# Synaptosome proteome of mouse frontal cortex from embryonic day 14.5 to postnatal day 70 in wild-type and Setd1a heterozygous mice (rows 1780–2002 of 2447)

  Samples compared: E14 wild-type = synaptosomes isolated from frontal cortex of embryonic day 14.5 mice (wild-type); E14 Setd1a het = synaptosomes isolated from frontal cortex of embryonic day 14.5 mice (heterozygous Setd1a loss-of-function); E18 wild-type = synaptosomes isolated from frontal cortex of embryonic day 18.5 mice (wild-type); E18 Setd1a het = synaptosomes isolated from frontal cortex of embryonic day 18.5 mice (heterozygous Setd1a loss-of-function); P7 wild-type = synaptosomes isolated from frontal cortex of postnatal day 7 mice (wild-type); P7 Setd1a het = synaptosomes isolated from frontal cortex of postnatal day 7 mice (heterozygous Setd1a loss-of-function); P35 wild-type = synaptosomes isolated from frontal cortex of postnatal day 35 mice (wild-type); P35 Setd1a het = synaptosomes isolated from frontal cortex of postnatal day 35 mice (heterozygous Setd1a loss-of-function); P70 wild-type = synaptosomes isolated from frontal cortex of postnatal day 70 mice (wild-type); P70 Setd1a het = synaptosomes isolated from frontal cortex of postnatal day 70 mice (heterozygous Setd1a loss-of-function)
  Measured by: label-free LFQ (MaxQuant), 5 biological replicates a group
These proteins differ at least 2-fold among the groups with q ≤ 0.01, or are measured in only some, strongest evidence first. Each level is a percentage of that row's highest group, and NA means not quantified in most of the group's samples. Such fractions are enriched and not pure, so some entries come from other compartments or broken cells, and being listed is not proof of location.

Gene name,E14 wild-type,E14 Setd1a het,E18 wild-type,E18 Setd1a het,P7 wild-type,P7 Setd1a het,P35 wild-type,P35 Setd1a het,P70 wild-type,P70 Setd1a het
Psmd8,89,77,76,100,76,66,49,46,45,42
Ppm1a,39,35,46,49,71,96,79,100,77,90
Dag1,61,41,71,62,91,100,50,43,39,35
Bdh1,41,51,65,49,79,84,100,95,60,68
Tmeff1,90,92,100,74,60,70,NA,NA,NA,32
Bpnt2,99,100,67,46,39,33,NA,NA,NA,NA
Slc27a4,54,47,77,71,100,99,89,89,80,86
Gmps,100,92,70,96,36,47,43,45,61,49
Yars1,62,58,61,82,86,100,48,51,54,49
Atp5mg,60,55,54,36,53,48,81,95,91,100
Rgs17,NA,NA,37,NA,NA,54,100,92,80,78
Ppox,83,100,67,47,28,NA,NA,NA,NA,NA
Colgalt1,69,100,41,35,28,24,NA,NA,NA,NA
Spr,46,53,45,68,90,100,67,73,76,93
Psma4,100,72,97,78,79,70,47,42,51,49
Tln1,100,75,73,67,46,41,39,31,35,29
Atp13a1,69,97,96,77,100,96,51,63,41,48
Cyb5r3,95,100,88,67,75,71,53,52,50,56
Atp5mf,51,60,56,33,46,47,100,81,98,99
Itm2b,39,48,55,46,47,48,80,85,94,100
Aspscr1,83,75,59,67,95,100,42,39,43,40
Mapk10,NA,NA,27,NA,47,55,100,86,76,75
Marcks,100,89,80,79,65,76,60,57,41,39
Erlin2,79,78,100,88,96,83,63,48,55,49
Rrm2,100,92,22,40,NA,NA,NA,NA,NA,NA
Ide,36,49,36,47,100,70,42,28,34,31
Mydgf,72,100,72,67,36,47,NA,26,29,30
Grm7,NA,NA,44,43,100,95,79,79,73,71
Adpgk,65,100,61,52,33,40,39,27,31,27
Adss2,56,56,59,56,100,86,52,48,50,50
Zdhhc5,45,NA,36,34,36,42,91,98,100,89
Mrps11,61,100,54,46,34,41,40,40,37,32
Iglon5,77,72,100,81,60,49,NA,NA,NA,30
Mrpl44,59,100,51,47,39,46,45,46,NA,35
Ccdc22,96,100,89,78,61,49,37,36,34,35
Osbpl1a,NA,NA,NA,22,72,92,94,100,87,91
Gucy1a2,NA,NA,28,NA,54,59,84,90,93,100
Sdhc,55,58,54,39,51,46,90,97,100,91
Arfgap2,100,86,51,58,NA,52,40,43,38,37
Cox5b,18,34,23,27,31,33,83,79,64,100
Camsap2,41,43,63,64,100,74,43,43,45,38
Jup,46,64,100,79,32,58,67,58,27,24
Mrps30,63,100,40,29,25,27,19,31,NA,NA
Ptges3,100,89,65,88,72,77,53,57,57,49
Lgals1,56,72,74,100,46,42,28,19,33,24
Hpcal1,NA,NA,NA,28,NA,25,45,100,28,40
Alb,29,32,69,100,51,48,41,35,53,41
Pex5l,NA,NA,NA,NA,53,43,95,85,81,100
Park7,63,60,91,100,91,75,52,40,52,64
Slc12a2,92,100,58,49,43,45,84,100,89,94
Tagln3,51,42,70,62,78,74,85,79,94,100
Hs2st1,97,100,49,31,48,49,30,34,26,NA
Letmd1,39,45,55,43,NA,57,83,100,80,75
Amer2,25,34,31,48,58,100,46,44,67,54
Creld2,54,100,35,60,28,27,NA,NA,NA,NA
Agk,42,44,64,57,55,58,86,100,75,77
Anxa5,29,37,61,70,40,36,78,72,100,95
Isca1,50,43,48,40,40,40,87,93,100,84
Nup93,81,100,47,46,31,21,NA,NA,NA,NA
Dnaja1,100,87,66,72,66,63,50,53,56,56
Syt2,NA,NA,27,NA,70,60,96,75,100,80
Sec31a,100,99,93,96,76,67,57,53,54,48
Letm1,51,55,52,47,58,55,94,99,100,99
Mcm3,93,100,25,30,NA,NA,NA,NA,NA,NA
Adissp,43,37,31,23,16,33,66,78,76,100
Skic8,77,100,33,41,22,NA,NA,25,24,25
Gna13,88,100,86,71,60,46,85,83,93,86
Psme2,73,100,92,96,83,67,33,29,38,34
Aprt,100,86,92,92,90,84,32,NA,25,NA
Ddx21,64,100,69,64,24,18,NA,NA,NA,NA
Ptprj,NA,NA,56,NA,42,61,94,100,89,74
Coro1c,88,66,100,86,82,81,54,49,49,48
Srprb,73,100,55,56,63,59,37,35,NA,39
Hdhd2,44,37,44,60,77,49,96,51,100,97
Ddah1,60,48,54,73,78,81,93,100,95,96
Igfbp2,100,93,71,78,36,39,NA,NA,NA,NA
Ctsb,55,58,47,44,64,58,85,84,100,91
Reps2,NA,NA,NA,NA,26,NA,62,75,91,100
Fkbp2,39,46,51,50,53,49,96,75,87,100
Armc1,52,56,50,46,62,62,100,95,85,99
Fat3,49,53,100,56,74,74,24,26,NA,38
Capn5,44,47,67,63,98,93,86,100,65,67
Uqcc2,100,73,44,35,27,33,32,43,43,42
Wdr82,72,77,86,100,41,42,31,36,NA,30
Birc6,79,77,62,68,100,82,44,37,40,39
Pdk1,39,39,59,38,60,70,90,66,92,100
Vcam1,57,57,57,37,80,92,100,87,78,75
Eif2b4,96,77,90,100,76,82,44,44,43,39
Lrp8,80,98,100,76,36,43,NA,NA,NA,NA
Ykt6,47,47,63,66,98,100,67,67,67,64
Mrps31,74,100,59,43,38,38,32,38,31,39
Ppp6r3,100,82,70,64,71,68,42,49,34,54
Csnk2b,40,42,45,62,81,76,75,97,97,100
Mtx2,51,57,54,43,46,46,92,80,92,100
Sec13,97,100,99,98,88,78,58,52,51,47
Vps53,52,43,64,58,100,93,92,91,99,98
Hsd17b11,NA,NA,45,54,47,52,80,86,100,93
Pold1,100,72,25,28,NA,NA,NA,NA,NA,NA
Bckdha,86,100,62,48,33,47,63,66,56,48
Asns,26,25,30,41,92,100,40,33,49,53
Znf428,67,79,66,100,36,30,NA,NA,NA,NA
Ppm1b,78,100,79,97,93,82,51,47,43,50
Tiprl,41,36,50,55,97,100,48,49,63,84
Atp9a,43,57,96,90,92,100,51,57,53,50
Chchd6,62,52,58,46,46,59,92,100,98,93
Sdk2,44,54,46,48,69,85,100,98,83,78
Magoh/Magohb,90,93,65,100,41,43,NA,NA,NA,NA
Gtf2e1,76,100,84,52,42,32,NA,NA,NA,NA
Hectd3,50,41,55,60,100,77,43,43,43,37
Atp6v1g1,35,33,60,49,81,100,44,33,51,51
Tmem256,69,62,59,59,52,42,100,88,95,85
Stim1,51,NA,NA,45,59,58,93,97,100,99
Dmwd,41,NA,46,41,100,82,94,83,82,75
Ipo4,80,77,65,100,81,85,NA,NA,NA,34
Snrnp200,96,100,52,91,35,31,32,NA,NA,NA
Gigyf2,93,100,52,48,28,31,NA,NA,NA,NA
Afap1,32,39,60,48,100,84,NA,NA,NA,NA
Gfus,82,75,74,81,100,99,48,56,42,44
Gabarapl2,35,44,61,64,85,100,77,76,72,69
Eif4e,93,100,77,92,70,91,52,48,54,48
Rab31,38,NA,31,NA,100,78,52,45,58,40
Hdlbp,97,100,71,69,78,77,56,59,54,50
Fat4,99,100,89,80,39,38,NA,NA,NA,NA
Map7d1,100,87,99,81,63,80,57,50,57,30
Cask,81,90,100,88,81,64,49,36,50,47
Bckdhb,100,77,64,50,53,51,44,34,NA,NA
Psmb2,79,75,90,100,71,66,51,52,45,48
C1qbp,93,100,75,76,48,45,70,77,67,72
Wasl,42,49,46,44,53,54,90,87,100,95
Dazap1,46,60,100,86,62,75,32,NA,NA,NA
Gcat,98,100,76,40,55,51,43,45,37,38
Rab8a,93,100,57,67,46,49,34,38,52,59
Tmed4,100,91,49,49,38,35,33,33,34,52
Ndel1,NA,NA,43,NA,100,81,97,71,94,91
Mdga1,37,55,100,55,42,36,25,NA,NA,NA
Htt,NA,NA,30,NA,38,42,71,70,92,100
Kgd4,55,66,54,46,53,49,96,100,94,96
Xpnpep1,53,50,61,70,100,91,63,56,48,52
Mrpl21,97,100,76,52,50,44,38,NA,NA,31
Slc12a7,65,100,32,26,NA,NA,NA,NA,NA,NA
Eri3,46,38,48,73,89,100,97,99,92,86
Tenm4,100,97,73,50,36,34,60,52,55,50
Mccc2,94,100,85,60,58,47,54,57,59,65
Spta1,NA,NA,NA,NA,NA,NA,22,7,100,54
Dpp7,53,49,43,58,37,NA,81,86,99,100
Rpl35,74,85,85,15,25,27,NA,NA,NA,100
Epha4,90,100,48,45,67,77,70,69,72,64
Plpbp,37,39,46,37,62,59,58,99,100,98
Wbp11,99,100,57,50,33,39,NA,NA,36,31
Lman1,100,94,76,51,41,46,46,38,46,37
Atp6ap1,NA,NA,NA,NA,39,27,78,66,90,100
Osbpl9,95,80,100,75,76,72,NA,NA,29,34
Ubxn4,73,100,70,70,86,79,39,36,46,37
Ppp2r5d,62,47,50,64,100,79,99,100,81,94
Prr7,NA,NA,37,NA,NA,NA,89,78,89,100
Hspd1,88,100,77,57,50,50,68,71,72,84
Umps,68,100,39,53,37,28,NA,NA,33,NA
Anxa11,NA,NA,30,30,33,NA,44,56,100,81
Brox,48,42,78,100,57,52,36,34,30,22
Vps26c,100,76,64,61,66,50,37,36,44,NA
Psmb5,100,86,88,86,71,70,55,55,51,49
Raph1,50,48,60,55,100,97,60,57,55,55
Fus,100,97,55,66,62,70,35,40,41,37
Dnajc8,71,100,86,77,35,32,NA,NA,NA,NA
Elmod1,37,57,67,65,87,89,89,92,100,90
Rnf213,NA,NA,NA,67,39,61,95,100,98,100
Celf4,42,42,89,100,57,85,38,41,36,40
Chmp3,31,33,41,39,52,53,52,52,100,66
Pgam5,82,85,92,68,88,100,61,70,38,46
Thumpd1,73,64,94,100,44,NA,NA,NA,NA,19
Clcn6,44,60,100,88,47,53,36,35,49,40
Adam11,NA,NA,NA,NA,43,45,82,85,93,100
Rac1,45,41,63,50,68,72,77,69,100,93
Map2k6,69,58,77,100,58,67,39,39,42,39
Ankmy2,31,34,35,39,64,100,44,42,43,44
Ttc5,93,100,74,81,52,53,44,49,NA,42
Tra2b,100,95,83,74,46,35,NA,NA,NA,NA
Htra2,78,100,61,45,47,45,53,61,55,34
Sars2,100,93,57,42,34,37,50,NA,47,44
Psd2,35,36,65,46,77,100,NA,NA,NA,NA
Cfl2,76,57,89,91,100,92,57,49,51,53
Aars2,100,78,38,36,39,36,NA,NA,NA,29
Mrrf,89,100,88,58,37,35,37,28,49,63
Pithd1,31,26,NA,40,42,NA,68,91,100,91
Ak3,53,60,66,64,46,48,87,100,90,80
Hspa1a/Hspa1b,NA,NA,NA,NA,NA,NA,45,44,100,83
Nucb1,71,100,63,76,44,75,48,52,38,33
Cacna1a,NA,NA,NA,NA,NA,42,94,96,97,100
Rab3gap2,NA,NA,NA,49,51,40,84,100,98,93
Stub1,50,56,66,67,96,100,64,60,52,50
Tpm3,28,54,37,66,60,100,91,85,64,56
Pcyt2,NA,NA,51,50,85,82,89,98,99,100
Prickle2,NA,NA,NA,39,62,63,93,100,90,89
Ahnak,61,61,100,86,31,21,20,21,18,18
Cryab,NA,NA,NA,NA,NA,NA,30,30,100,82
Ddx42,76,67,64,100,51,52,33,NA,36,32
Pgm3,50,44,54,76,64,100,37,36,50,53
Prrt1,45,NA,38,NA,67,74,88,100,85,73
Bcl2l13,77,100,65,54,37,35,63,63,41,40
Dhrs13,21,35,67,45,49,100,NA,31,NA,38
Cc2d1a,NA,NA,26,NA,70,100,53,44,47,NA
Macrod1,35,NA,NA,NA,37,NA,100,77,96,94
Timm44,100,92,68,52,45,42,66,81,80,67
Pigs,62,66,47,44,100,86,50,43,62,63
Fhl1,87,100,54,59,48,62,83,82,79,92
Clip1,57,49,69,68,86,100,77,71,64,70
Cadm1,63,66,51,54,44,52,93,100,80,81
Clptm1,47,52,66,60,88,100,68,72,56,59
N4bp2,100,66,42,33,NA,NA,NA,NA,NA,NA
Rbbp4,100,90,74,78,22,24,NA,NA,NA,NA
Atad1,87,100,97,75,84,76,55,56,47,49
Cnot9,85,100,63,79,29,30,NA,NA,NA,NA
Dhx57,91,73,98,100,65,54,NA,NA,NA,39
Cbr3,NA,NA,NA,NA,39,39,100,78,94,96
Kcnj10,NA,NA,NA,NA,32,NA,100,75,79,81
Klc2,52,50,56,61,79,100,66,70,67,66
Oxsr1,96,86,100,95,74,67,52,62,49,49
Abcg2,41,NA,44,NA,53,51,71,93,80,100
Tmx2,48,51,54,50,69,70,93,92,96,100
Mesd,100,95,72,73,41,49,84,62,74,53
Ass1,NA,NA,NA,NA,NA,33,52,49,77,100
Abhd11,36,33,56,43,44,71,100,67,99,100
Coq5,56,54,51,47,43,47,80,NA,100,89